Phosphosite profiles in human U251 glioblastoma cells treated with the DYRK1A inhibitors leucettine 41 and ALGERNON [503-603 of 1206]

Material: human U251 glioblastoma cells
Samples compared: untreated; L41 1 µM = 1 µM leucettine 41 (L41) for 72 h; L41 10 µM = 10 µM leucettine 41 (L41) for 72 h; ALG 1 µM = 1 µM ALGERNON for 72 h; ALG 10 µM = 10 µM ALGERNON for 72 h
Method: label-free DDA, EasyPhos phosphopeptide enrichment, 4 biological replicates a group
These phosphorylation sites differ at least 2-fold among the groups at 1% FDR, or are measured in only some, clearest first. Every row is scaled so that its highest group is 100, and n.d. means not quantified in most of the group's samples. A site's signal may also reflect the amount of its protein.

ARHGAP29 S572 [Q52LW3]	untreated = 58, L41 1 µM = 45, L41 10 µM = 25, ALG 1 µM = 74, ALG 10 µM = 100
AKAP12 S286 [Q02952]	untreated = 51, L41 1 µM = 41, L41 10 µM = 38, ALG 1 µM = 67, ALG 10 µM = 100
PAK2 T143 [Q13177]	untreated = 76, L41 1 µM = 64, L41 10 µM = 43, ALG 1 µM = 100, ALG 10 µM = 73
AP1M1 T154 [Q9BXS5]	untreated = 61, L41 1 µM = 74, L41 10 µM = 100, ALG 1 µM = 36, ALG 10 µM = 27
POU3F2 S341 [P20265]	untreated = 49, L41 1 µM = 65, L41 10 µM = 100, ALG 1 µM = 53, ALG 10 µM = 64
IRS1 S527 [P35568]	untreated = 53, L41 1 µM = 49, L41 10 µM = 37, ALG 1 µM = 71, ALG 10 µM = 100
SIPA1L2 S1488 [Q9P2F8]	untreated = 83, L41 1 µM = 100, L41 10 µM = 92, ALG 1 µM = 80, ALG 10 µM = 44
SLC20A1 S265 [Q8WUM9]	untreated = 75, L41 1 µM = 58, L41 10 µM = 31, ALG 1 µM = 100, ALG 10 µM = 79
PXN S106 [P49023]	untreated = 52, L41 1 µM = 41, L41 10 µM = 43, ALG 1 µM = 67, ALG 10 µM = 100
GRIPAP1 S688 [Q4V328]	untreated = 100, L41 1 µM = 87, L41 10 µM = 38, ALG 1 µM = 73, ALG 10 µM = 48
PABIR2 S50 [Q7Z309]	untreated = 48, L41 1 µM = 60, L41 10 µM = 100, ALG 1 µM = 51, ALG 10 µM = 55
ARHGEF2 S886 [Q92974]	untreated = 95, L41 1 µM = 60, L41 10 µM = 37, ALG 1 µM = 80, ALG 10 µM = 100
SMARCA4 S610 [P51532]	untreated = 62, L41 1 µM = 85, L41 10 µM = 100, ALG 1 µM = 60, ALG 10 µM = 43
BAIAP2L1 S261 [Q9UHR4]	untreated = 39, L41 1 µM = 39, L41 10 µM = 27, ALG 1 µM = 79, ALG 10 µM = 100
FLNB S983 [O75369]	untreated = 54, L41 1 µM = 33, L41 10 µM = 32, ALG 1 µM = 42, ALG 10 µM = 100
DENND4C S1293 [Q5VZ89]	untreated = 76, L41 1 µM = 100, L41 10 µM = 96, ALG 1 µM = 56, ALG 10 µM = 38
INPP5F S907 [Q9Y2H2]	untreated = 47, L41 1 µM = 36, L41 10 µM = 25, ALG 1 µM = 35, ALG 10 µM = 100
EIF3G T41 [O75821]	untreated = 100, L41 1 µM = 66, L41 10 µM = 42, ALG 1 µM = 73, ALG 10 µM = 59
MICAL3 S1704 [Q7RTP6]	untreated = 59, L41 1 µM = 48, L41 10 µM = 29, ALG 1 µM = 65, ALG 10 µM = 100
MKI67 S713 [P46013]	untreated = 29, L41 1 µM = 44, L41 10 µM = 67, ALG 1 µM = 48, ALG 10 µM = 100
EGFR T693 [P00533]	untreated = 45, L41 1 µM = 57, L41 10 µM = 38, ALG 1 µM = 96, ALG 10 µM = 100
PLCB3 S537 [Q01970]	untreated = 37, L41 1 µM = 56, L41 10 µM = 41, ALG 1 µM = 100, ALG 10 µM = 50
FOXK1 S223 [P85037]	untreated = 61, L41 1 µM = 46, L41 10 µM = 47, ALG 1 µM = 62, ALG 10 µM = 100
MIA3 S408 [Q5JRA6]	untreated = 100, L41 1 µM = 81, L41 10 µM = 29, ALG 1 µM = 96, ALG 10 µM = 72
SCRIB S504 [A0A0G2JNZ2]	untreated = 94, L41 1 µM = 72, L41 10 µM = 43, ALG 1 µM = 100, ALG 10 µM = 59
FXR2 S525 [P51116]	untreated = 100, L41 1 µM = 38, L41 10 µM = 24, ALG 1 µM = 56, ALG 10 µM = 63
TBC1D5 S544 [Q92609]	untreated = 58, L41 1 µM = 94, L41 10 µM = 61, ALG 1 µM = 100, ALG 10 µM = 44
SLC19A1 S225 [P41440]	untreated = 43, L41 1 µM = 28, L41 10 µM = 28, ALG 1 µM = 58, ALG 10 µM = 100
DDX21 S121 [Q9NR30]	untreated = 76, L41 1 µM = 53, L41 10 µM = 47, ALG 1 µM = 72, ALG 10 µM = 100
DNTTIP2 S434 [Q5QJE6]	untreated = 58, L41 1 µM = 46, L41 10 µM = 43, ALG 1 µM = 61, ALG 10 µM = 100
NAV3 S1189 [Q8IVL0]	untreated = 100, L41 1 µM = 61, L41 10 µM = 31, ALG 1 µM = 80, ALG 10 µM = 69
FOSL2 S320 [P15408]	untreated = 34, L41 1 µM = 52, L41 10 µM = 52, ALG 1 µM = 100, ALG 10 µM = n.d.
MAP1A S1797 [P78559]	untreated = 86, L41 1 µM = 100, L41 10 µM = 87, ALG 1 µM = 82, ALG 10 µM = 46
MAPRE1 S155 [Q15691]	untreated = 29, L41 1 µM = n.d., L41 10 µM = 38, ALG 1 µM = 100, ALG 10 µM = 49
KLF13 S162 [Q9Y2Y9]	untreated = 45, L41 1 µM = 65, L41 10 µM = 100, ALG 1 µM = 64, ALG 10 µM = 39
PTPN12 S468 [Q05209]	untreated = 54, L41 1 µM = 42, L41 10 µM = 41, ALG 1 µM = 53, ALG 10 µM = 100
CHAMP1 T169 [Q96JM3]	untreated = 92, L41 1 µM = 100, L41 10 µM = 81, ALG 1 µM = 68, ALG 10 µM = 40
BUB1B S543 [O60566]	untreated = 49, L41 1 µM = 45, L41 10 µM = 50, ALG 1 µM = 52, ALG 10 µM = 100
STIM1 S575 [Q13586]	untreated = 61, L41 1 µM = 75, L41 10 µM = 100, ALG 1 µM = 54, ALG 10 µM = 47
SPP1 S228 [P10451]	untreated = 100, L41 1 µM = 30, L41 10 µM = n.d., ALG 1 µM = 64, ALG 10 µM = 55
MKI67 S621 [P46013]	untreated = 37, L41 1 µM = 44, L41 10 µM = 56, ALG 1 µM = 39, ALG 10 µM = 100
FLNB S2107 [O75369]	untreated = 78, L41 1 µM = 46, L41 10 µM = 47, ALG 1 µM = 69, ALG 10 µM = 100
LIMA1 S692 [Q9UHB6]	untreated = 58, L41 1 µM = 37, L41 10 µM = n.d., ALG 1 µM = 59, ALG 10 µM = 100
ZNF106 S1025 and/or S1026 [Q9H2Y7]	untreated = 52, L41 1 µM = 44, L41 10 µM = 40, ALG 1 µM = 54, ALG 10 µM = 100
RPRD1A S156 [Q96P16]	untreated = 82, L41 1 µM = 93, L41 10 µM = 100, ALG 1 µM = 59, ALG 10 µM = 38
GTF3C1 S739 [Q12789]	untreated = 62, L41 1 µM = 84, L41 10 µM = 100, ALG 1 µM = 72, ALG 10 µM = 47
SQSTM1 S361 [Q13501]	untreated = 85, L41 1 µM = 65, L41 10 µM = 38, ALG 1 µM = 100, ALG 10 µM = 49
TNS3 S1441 [Q68CZ2]	untreated = 89, L41 1 µM = 67, L41 10 µM = 49, ALG 1 µM = 88, ALG 10 µM = 100
MAPK3 T202 [P27361]	untreated = n.d., L41 1 µM = 35, L41 10 µM = 59, ALG 1 µM = 100, ALG 10 µM = 26
PDE1C S148 [Q14123]	untreated = 61, L41 1 µM = 56, L41 10 µM = 36, ALG 1 µM = 68, ALG 10 µM = 100
APC S2535 [P25054]	untreated = 40, L41 1 µM = 59, L41 10 µM = 100, ALG 1 µM = 50, ALG 10 µM = 41
GTF3C2 S132 [Q8WUA4]	untreated = 29, L41 1 µM = 44, L41 10 µM = n.d., ALG 1 µM = 40, ALG 10 µM = 100
DKC1 S21 [O60832]	untreated = 76, L41 1 µM = 36, L41 10 µM = 52, ALG 1 µM = 71, ALG 10 µM = 100
FOSL1 S74 [P15407]	untreated = 46, L41 1 µM = 46, L41 10 µM = 40, ALG 1 µM = 52, ALG 10 µM = 100
SIPA1L2 S162 [Q9P2F8]	untreated = 90, L41 1 µM = 100, L41 10 µM = 99, ALG 1 µM = 79, ALG 10 µM = 35
MKI67 T1315 [P46013]	untreated = 53, L41 1 µM = 43, L41 10 µM = 62, ALG 1 µM = 46, ALG 10 µM = 100
IRS2 S560 [Q9Y4H2]	untreated = 53, L41 1 µM = 38, L41 10 µM = 41, ALG 1 µM = 41, ALG 10 µM = 100
SMARCA4 S613 [P51532]	untreated = 60, L41 1 µM = 67, L41 10 µM = 100, ALG 1 µM = 57, ALG 10 µM = 35
RGL2 S578 [O15211]	untreated = 73, L41 1 µM = 100, L41 10 µM = 89, ALG 1 µM = 62, ALG 10 µM = 36
SMC4 S1056 [Q9NTJ3]	untreated = 43, L41 1 µM = 64, L41 10 µM = 79, ALG 1 µM = 63, ALG 10 µM = 100
NEXN S80 [Q0ZGT2]	untreated = 92, L41 1 µM = 77, L41 10 µM = 44, ALG 1 µM = 100, ALG 10 µM = 89
SP3 S73 [Q02447]	untreated = 76, L41 1 µM = 88, L41 10 µM = 100, ALG 1 µM = 71, ALG 10 µM = 47
PSME3 S24 [P61289]	untreated = 29, L41 1 µM = 31, L41 10 µM = 28, ALG 1 µM = 48, ALG 10 µM = 100
CENPF S3079 [P49454]	untreated = 47, L41 1 µM = 46, L41 10 µM = 66, ALG 1 µM = 54, ALG 10 µM = 100
HDGF S206 [P51858]	untreated = 80, L41 1 µM = 86, L41 10 µM = 100, ALG 1 µM = 60, ALG 10 µM = 38
TK1 S231 [P04183]	untreated = 47, L41 1 µM = 47, L41 10 µM = 59, ALG 1 µM = 43, ALG 10 µM = 100
FKBP15 S336 [A0A0A0MT60]	untreated = 100, L41 1 µM = 57, L41 10 µM = 32, ALG 1 µM = 73, ALG 10 µM = 33
OSBPL3 S251 [Q9H4L5]	untreated = 52, L41 1 µM = 44, L41 10 µM = 45, ALG 1 µM = 56, ALG 10 µM = 100
DIDO1 S1260 [Q9BTC0]	untreated = 93, L41 1 µM = 99, L41 10 µM = 100, ALG 1 µM = 76, ALG 10 µM = 40
USP22 S237 [Q9UPT9]	untreated = 44, L41 1 µM = 48, L41 10 µM = 73, ALG 1 µM = 45, ALG 10 µM = 100
RANBP2/RGPD4/RGPD5 T2450 [P49792]	untreated = 100, L41 1 µM = 63, L41 10 µM = 44, ALG 1 µM = 83, ALG 10 µM = 70
FAM64A S131 [I3L419]	untreated = 49, L41 1 µM = 48, L41 10 µM = 75, ALG 1 µM = 49, ALG 10 µM = 100
SPTBN1 S2319 [Q01082]	untreated = 74, L41 1 µM = 100, L41 10 µM = 97, ALG 1 µM = 55, ALG 10 µM = 33
NUP133 S45 [Q8WUM0]	untreated = 41, L41 1 µM = 40, L41 10 µM = 42, ALG 1 µM = 44, ALG 10 µM = 100
AHCTF1 S1541 [Q8WYP5]	untreated = 62, L41 1 µM = 49, L41 10 µM = 49, ALG 1 µM = 58, ALG 10 µM = 100
PTPN12 T693 [Q05209]	untreated = 49, L41 1 µM = 30, L41 10 µM = 28, ALG 1 µM = 42, ALG 10 µM = 100
SASH1 S248 [O94885]	untreated = 58, L41 1 µM = 58, L41 10 µM = 100, ALG 1 µM = 56, ALG 10 µM = 38
SRRM2 T2302 [Q9UQ35]	untreated = 36, L41 1 µM = 29, L41 10 µM = 63, ALG 1 µM = 39, ALG 10 µM = 100
SPP1 S215 [P10451]	untreated = 100, L41 1 µM = 32, L41 10 µM = n.d., ALG 1 µM = 32, ALG 10 µM = 31
BRIP1 S1237 [Q9BX63]	untreated = 63, L41 1 µM = 53, L41 10 µM = 43, ALG 1 µM = 64, ALG 10 µM = 100
MAGI1 S1361 [Q96QZ7]	untreated = 100, L41 1 µM = 69, L41 10 µM = 58, ALG 1 µM = 73, ALG 10 µM = 45
TTF2 S396 [Q9UNY4]	untreated = 41, L41 1 µM = 43, L41 10 µM = 48, ALG 1 µM = 61, ALG 10 µM = 100
MKI67 S2299 [P46013]	untreated = 40, L41 1 µM = 37, L41 10 µM = 58, ALG 1 µM = 48, ALG 10 µM = 100
CHAF1B T419 [Q13112]	untreated = 52, L41 1 µM = 51, L41 10 µM = 41, ALG 1 µM = 45, ALG 10 µM = 100
STX7 S205 [O15400]	untreated = 32, L41 1 µM = 76, L41 10 µM = 100, ALG 1 µM = 61, ALG 10 µM = 34
NIPBL S280 and/or S284 [Q6KC79]	untreated = 80, L41 1 µM = 90, L41 10 µM = 100, ALG 1 µM = 70, ALG 10 µM = 40
TPR S2155 [P12270]	untreated = 34, L41 1 µM = 44, L41 10 µM = 62, ALG 1 µM = 100, ALG 10 µM = 46
TP53BP1 S222 [Q12888]	untreated = 77, L41 1 µM = 96, L41 10 µM = 100, ALG 1 µM = 74, ALG 10 µM = 47
RASAL2 S841 [Q9UJF2]	untreated = 72, L41 1 µM = 100, L41 10 µM = 88, ALG 1 µM = 76, ALG 10 µM = 39
AHNAK S93 [Q09666]	untreated = 74, L41 1 µM = 100, L41 10 µM = 77, ALG 1 µM = 65, ALG 10 µM = 36
RBBP7 S354 [Q16576]	untreated = 75, L41 1 µM = 42, L41 10 µM = 30, ALG 1 µM = 62, ALG 10 µM = 100
MAP1B T2051 [P46821]	untreated = 46, L41 1 µM = 39, L41 10 µM = 39, ALG 1 µM = 58, ALG 10 µM = 100
ZFC3H1 S952 [O60293]	untreated = 55, L41 1 µM = 49, L41 10 µM = 55, ALG 1 µM = 51, ALG 10 µM = 100
BMS1 S552 [Q14692]	untreated = 65, L41 1 µM = 46, L41 10 µM = 45, ALG 1 µM = 57, ALG 10 µM = 100
EIF3F S258 [O00303]	untreated = 63, L41 1 µM = 48, L41 10 µM = 47, ALG 1 µM = 61, ALG 10 µM = 100
CA9 S102 [Q16790]	untreated = 100, L41 1 µM = 59, L41 10 µM = 31, ALG 1 µM = 73, ALG 10 µM = 50
URI1 S372 [O94763]	untreated = 62, L41 1 µM = 45, L41 10 µM = 31, ALG 1 µM = 72, ALG 10 µM = 100
NOP58 S502 [Q9Y2X3]	untreated = 69, L41 1 µM = 50, L41 10 µM = 55, ALG 1 µM = 67, ALG 10 µM = 100
JUND S259 [P17535]	untreated = 80, L41 1 µM = 100, L41 10 µM = 83, ALG 1 µM = 66, ALG 10 µM = 34
MELK T460 [Q14680]	untreated = 44, L41 1 µM = 37, L41 10 µM = 40, ALG 1 µM = 48, ALG 10 µM = 100
TET2 S1107 [Q6N021]	untreated = 53, L41 1 µM = 44, L41 10 µM = 45, ALG 1 µM = 31, ALG 10 µM = 100